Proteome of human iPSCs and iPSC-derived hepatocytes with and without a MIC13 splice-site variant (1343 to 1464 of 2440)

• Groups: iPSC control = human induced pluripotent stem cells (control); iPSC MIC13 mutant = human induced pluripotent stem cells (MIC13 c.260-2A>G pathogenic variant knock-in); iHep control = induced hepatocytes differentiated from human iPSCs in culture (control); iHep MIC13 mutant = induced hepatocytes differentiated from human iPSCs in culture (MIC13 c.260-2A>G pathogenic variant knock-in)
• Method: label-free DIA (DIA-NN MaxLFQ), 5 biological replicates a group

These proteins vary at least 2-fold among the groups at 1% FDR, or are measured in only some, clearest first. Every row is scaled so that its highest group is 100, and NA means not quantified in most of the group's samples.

| Gene | Accession | Protein | iPSC control | iPSC MIC13 mutant | iHep control | iHep MIC13 mutant |
| --- | --- | --- | --- | --- | --- | --- |
| RPS7 | P62081 | Small ribosomal subunit protein eS7 | 100 | 98 | 46 | 46 |
| APOO | Q9BUR5 | MICOS complex subunit MIC26 | 74 | 70 | 100 | 38 |
| SMAD4 | Q13485 | Mothers against decapentaplegic homolog 4 | 89 | 100 | 57 | 47 |
| CTDP1 | Q9Y5B0 | RNA polymerase II subunit A C-terminal domain phosphatase | 100 | 99 | 38 | 36 |
| YARS1 | P54577 | Tyrosine--tRNA ligase, cytoplasmic | 84 | 100 | 46 | 45 |
| PI4KA | P42356 | Phosphatidylinositol 4-kinase alpha | 55 | 47 | 96 | 100 |
| MANBA | O00462 | Beta-mannosidase | 46 | 52 | 97 | 100 |
| AASDHPPT | Q9NRN7 | L-aminoadipate-semialdehyde dehydrogenase-phosphopantetheinyl transferase | 88 | 100 | 39 | 48 |
| OSBPL9 | Q96SU4 | Oxysterol-binding protein-related protein 9 | 42 | 49 | 100 | 83 |
| MRRF | Q96E11 | Ribosome-recycling factor, mitochondrial | 100 | 84 | 47 | 30 |
| RPS8 | P62241 | Small ribosomal subunit protein eS8 | 90 | 100 | 46 | 49 |
| YBX1 | P67809 | Y-box-binding protein 1 | 100 | 94 | 41 | 50 |
| POLR2A | P24928 | DNA-directed RNA polymerase II subunit RPB1 | 100 | 92 | 48 | 50 |
| TOP3A | Q13472 | DNA topoisomerase 3-alpha | 100 | 98 | 51 | 45 |
| EIF4A2 | Q14240 | Eukaryotic initiation factor 4A-II | 47 | 60 | 100 | 100 |
| MTFR1L | Q9H019 | Mitochondrial fission regulator 1-like | 44 | 40 | 100 | 82 |
| MTPAP | Q9NVV4 | Poly(A) RNA polymerase, mitochondrial | 100 | 77 | 43 | 46 |
| POP5 | Q969H6 | Ribonuclease P/MRP protein subunit POP5 | 92 | 100 | 42 | 37 |
| TYW1 | Q9NV66 | S-adenosyl-L-methionine-dependent tRNA 4-demethylwyosine synthase TYW1 | 100 | 96 | 33 | 38 |
| GRHPR | Q9UBQ7 | Glyoxylate reductase/hydroxypyruvate reductase | 47 | 60 | 92 | 100 |
| BCL10 | O95999 | B-cell lymphoma/leukemia 10 | 80 | 100 | NA | 25 |
| XPR1 | Q9UBH6 | Solute carrier family 53 member 1 | 49 | 45 | 100 | 92 |
| PPT2 | Q9UMR5 | Lysosomal thioesterase PPT2 | 27 | 40 | 72 | 100 |
| FAM20B | O75063 | Glycosaminoglycan xylosylkinase | 48 | 43 | 100 | 99 |
| NACC1 | Q96RE7 | Nucleus accumbens-associated protein 1 | 88 | 100 | 40 | 43 |
| LRBA | P50851 | Lipopolysaccharide-responsive and beige-like anchor protein | 46 | 51 | 95 | 100 |
| GOLPH3L | Q9H4A5 | Golgi phosphoprotein 3-like | 100 | 100 | 38 | 45 |
| CREG1 | O75629 | Protein CREG1 | 42 | 45 | 94 | 100 |
| NRAS | P01111 | GTPase NRas | 49 | 45 | 86 | 100 |
| ATL3 | Q6DD88 | Atlastin-3 | 55 | 42 | 86 | 100 |
| UBE4B | O95155 | Ubiquitin conjugation factor E4 B | 95 | 100 | 40 | 51 |
| RPS29 | P62273 | Small ribosomal subunit protein uS14 | 68 | 100 | 38 | 36 |
| OCIAD2 | Q56VL3 | OCIA domain-containing protein 2 | 82 | 100 | 38 | 63 |
| KIAA2013 | Q8IYS2 | Uncharacterized protein KIAA2013 | 54 | 39 | 100 | 95 |
| EHMT1 | Q9H9B1 | Histone-lysine N-methyltransferase EHMT1 | 93 | 100 | 40 | 52 |
| PTDSS2 | Q9BVG9 | Phosphatidylserine synthase 2 | 100 | 83 | 34 | 49 |
| UNC119B | A6NIH7 | Protein unc-119 homolog B | 67 | 100 | 29 | 31 |
| MYL12B/MYL12A | O14950 | Myosin regulatory light chain 12B | 41 | 52 | 100 | 95 |
| SLC27A1 | Q6PCB7 | Long-chain fatty acid transport protein 1 | 41 | 49 | 81 | 100 |
| TCP1 | P17987 | T-complex protein 1 subunit alpha | 89 | 100 | 41 | 39 |
| UFM1 | P61960 | Ubiquitin-fold modifier 1 | 29 | 47 | 93 | 100 |
| ZNF629 | Q9UEG4 | Zinc finger protein 629 | 87 | 100 | 40 | 51 |
| CORO1B | Q9BR76 | Coronin-1B | 46 | 51 | 100 | 100 |
| TUBB | P07437 | Tubulin beta chain | 59 | 100 | 38 | 37 |
| BOP1 | Q14137 | Ribosome biogenesis protein BOP1 | 100 | 81 | 34 | 37 |
| CLUH | O75153 | Clustered mitochondria protein homolog | 100 | 100 | 48 | 43 |
| RABGGTB | P53611 | Geranylgeranyl transferase type-2 subunit beta | 75 | 100 | 38 | 46 |
| GATAD2A | Q86YP4 | Transcriptional repressor p66-alpha | 79 | 100 | 34 | 40 |
| TXLNA | P40222 | Alpha-taxilin | 94 | 100 | 52 | 48 |
| FECH | P22830 | Ferrochelatase, mitochondrial | 47 | 53 | 82 | 100 |
| ERVMER34-1 | Q9H9K5 | Endogenous retroviral envelope protein HEMO | 100 | 65 | NA | 23 |
| USO1 | O60763 | General vesicular transport factor p115 | 52 | 50 | 100 | 93 |
| DNAJC1 | Q96KC8 | DnaJ homolog subfamily C member 1 | 53 | 44 | 100 | 81 |
| UBXN4 | Q92575 | UBX domain-containing protein 4 | 49 | 43 | 100 | 96 |
| AKR1B10 | O60218 | Aldo-keto reductase family 1 member B10 | NA | NA | 100 | 44 |
| PGAP6 | Q9HCN3 | Post-GPI attachment to proteins factor 6 | 100 | 70 | 30 | 31 |
| STIP1 | P31948 | Stress-induced-phosphoprotein 1 | 84 | 100 | 48 | 50 |
| CA14 | Q9ULX7 | Carbonic anhydrase 14 | 100 | 95 | 31 | 43 |
| SEPTIN8 | Q92599 | Septin-8 | 41 | 45 | 100 | 95 |
| COPZ1 | P61923 | Coatomer subunit zeta-1 | 45 | 47 | 100 | 78 |
| ARMCX3 | Q9UH62 | Armadillo repeat-containing X-linked protein 3 | 33 | 38 | 100 | 83 |
| GPX8 | Q8TED1 | Probable glutathione peroxidase 8 | 49 | 52 | 98 | 100 |
| RPL15 | P61313 | Large ribosomal subunit protein eL15 | 100 | 100 | 45 | 47 |
| CWC27 | Q6UX04 | Spliceosome-associated protein CWC27 homolog | 97 | 100 | 32 | 45 |
| PRKAA1 | Q13131 | 5'-AMP-activated protein kinase catalytic subunit alpha-1 | 48 | 45 | 100 | 97 |
| RPL18 | Q07020 | Large ribosomal subunit protein eL18 | 92 | 100 | 47 | 43 |
| SSR1 | P43307 | Translocon-associated protein subunit alpha | 55 | 37 | 77 | 100 |
| GFPT1 | Q06210 | Glutamine--fructose-6-phosphate aminotransferase [isomerizing] 1 | 42 | 48 | 95 | 100 |
| SORBS2 | O94875 | Sorbin and SH3 domain-containing protein 2 | NA | 32 | 73 | 100 |
| CPPED1 | Q9BRF8 | Serine/threonine-protein phosphatase CPPED1 | 37 | 42 | 94 | 100 |
| PPP2R5E | Q16537 | Serine/threonine-protein phosphatase 2A 56 kDa regulatory subunit epsilon isoform | 87 | 100 | 48 | 53 |
| TJP3 | O95049 | Tight junction protein ZO-3 | 39 | 29 | 91 | 100 |
| ARMCX1 | Q9P291 | Armadillo repeat-containing X-linked protein 1 | 100 | 85 | 48 | 43 |
| NACA | E9PAV3 | Nascent polypeptide-associated complex subunit alpha, muscle-specific form | 100 | 100 | 40 | 36 |
| EPB41L2 | O43491 | Band 4.1-like protein 2 | 100 | 90 | 46 | 59 |
| TFB2M | Q9H5Q4 | Dimethyladenosine transferase 2, mitochondrial | 100 | 81 | 45 | 51 |
| MDH2 | P40926 | Malate dehydrogenase, mitochondrial | 35 | 36 | 100 | 71 |
| DDX6 | P26196 | Probable ATP-dependent RNA helicase DDX6 | 100 | 97 | 45 | 53 |
| RPL18A | Q02543 | Large ribosomal subunit protein eL20 | 87 | 100 | 45 | 44 |
| YWHAQ | P27348 | 14-3-3 protein theta | 74 | 100 | 42 | 47 |
| PURA | Q00577 | Transcriptional activator protein Pur-alpha | 54 | 35 | 100 | 79 |
| GTPBP10 | A4D1E9 | GTP-binding protein 10 | 100 | 82 | 43 | 40 |
| DIAPH1 | O60610 | Protein diaphanous homolog 1 | 49 | 49 | 92 | 100 |
| ALDOA | P04075 | Fructose-bisphosphate aldolase A | 76 | 100 | 43 | 58 |
| TPST1 | O60507 | Protein-tyrosine sulfotransferase 1 | 44 | 39 | 100 | 59 |
| APP | P05067 | Amyloid-beta precursor protein | 100 | 56 | 35 | 54 |
| ARHGAP5 | Q13017 | Rho GTPase-activating protein 5 | 41 | 48 | 85 | 100 |
| SSR4 | P51571 | Translocon-associated protein subunit delta | 54 | 47 | 100 | 99 |
| HAUS5 | O94927 | HAUS augmin-like complex subunit 5 | 74 | 100 | 47 | 31 |
| RABAC1 | Q9UI14 | Prenylated Rab acceptor protein 1 | 52 | 46 | 100 | 82 |
| POLR2C | P19387 | DNA-directed RNA polymerase II subunit RPB3 | 100 | 78 | 43 | 42 |
| CENPH | Q9H3R5 | Centromere protein H | 72 | 100 | NA | 22 |
| SMG5 | Q9UPR3 | Nonsense-mediated mRNA decay factor SMG5 | 71 | 100 | 40 | 30 |
| SMARCE1 | Q969G3 | SWI/SNF-related matrix-associated actin-dependent regulator of chromatin subfamily E member 1 | 89 | 100 | 45 | 58 |
| CHCHD5 | Q9BSY4 | Coiled-coil-helix-coiled-coil-helix domain-containing protein 5 | 100 | 70 | 39 | 37 |
| EXOSC3 | Q9NQT5 | Exosome complex component RRP40 | 100 | 96 | 42 | 42 |
| PREB | Q9HCU5 | Guanine nucleotide-exchange factor SEC12 | 57 | 48 | 100 | 100 |
| SIPA1L3 | O60292 | Signal-induced proliferation-associated 1-like protein 3 | 50 | 42 | 100 | 90 |
| PBXIP1 | Q96AQ6 | Pre-B-cell leukemia transcription factor-interacting protein 1 | 47 | 59 | 100 | 99 |
| SCO2 | O43819 | Protein SCO2 homolog, mitochondrial | 54 | 45 | 100 | 77 |
| PLXND1 | Q9Y4D7 | Plexin-D1 | 38 | 43 | 100 | 88 |
| PTPN12 | Q05209 | Tyrosine-protein phosphatase non-receptor type 12 | 97 | 100 | 40 | 53 |
| RPS17 | P08708 | Small ribosomal subunit protein eS17 | 95 | 100 | 47 | 50 |
| KPNB1 | Q14974 | Importin subunit beta-1 | 87 | 100 | 45 | 48 |
| ANAPC5 | Q9UJX4 | Anaphase-promoting complex subunit 5 | 100 | 99 | 32 | 35 |
| REEP5 | Q00765 | Receptor expression-enhancing protein 5 | 62 | 42 | 91 | 100 |
| ZNF143 | P52747 | Zinc finger protein 143 | 97 | 100 | 40 | 35 |
| LEMD2 | Q8NC56 | LEM domain-containing protein 2 | 49 | 46 | 100 | 80 |
| KGD4 | P82909 | Alpha-ketoglutarate dehydrogenase component 4 | 55 | 44 | 95 | 100 |
| DDX49 | Q9Y6V7 | Probable ATP-dependent RNA helicase DDX49 | NA | 19 | 95 | 100 |
| ALDH18A1 | P54886 | Delta-1-pyrroline-5-carboxylate synthase | 49 | 45 | 100 | 92 |
| COPB1 | P53618 | Coatomer subunit beta | 50 | 50 | 100 | 100 |
| HARS2 | P49590 | Histidine--tRNA ligase, mitochondrial | 53 | 46 | 100 | 92 |
| BTF3L4 | Q96K17 | Transcription factor BTF3 homolog 4 | 80 | 100 | 41 | 39 |
| CCNY | Q8ND76 | Cyclin-Y | 43 | 50 | 78 | 100 |
| UQCRC2 | P22695 | Cytochrome b-c1 complex subunit 2, mitochondrial | 59 | 46 | 100 | 97 |
| SPRING1 | Q9H741 | SREBP regulating gene protein | 57 | 38 | 100 | 88 |
| BAD | Q92934 | Bcl2-associated agonist of cell death | 37 | 40 | 100 | 99 |
| NT5C3A | Q9H0P0 | Cytosolic 5'-nucleotidase 3A | 100 | 85 | 41 | 42 |
| MTRF1L | Q9UGC7 | Peptide chain release factor 1-like, mitochondrial | 100 | 61 | 38 | 39 |
| RPS19 | P39019 | Small ribosomal subunit protein eS19 | 96 | 100 | 47 | 49 |
| HAGH | Q16775 | Hydroxyacylglutathione hydrolase, mitochondrial | 49 | 65 | 91 | 100 |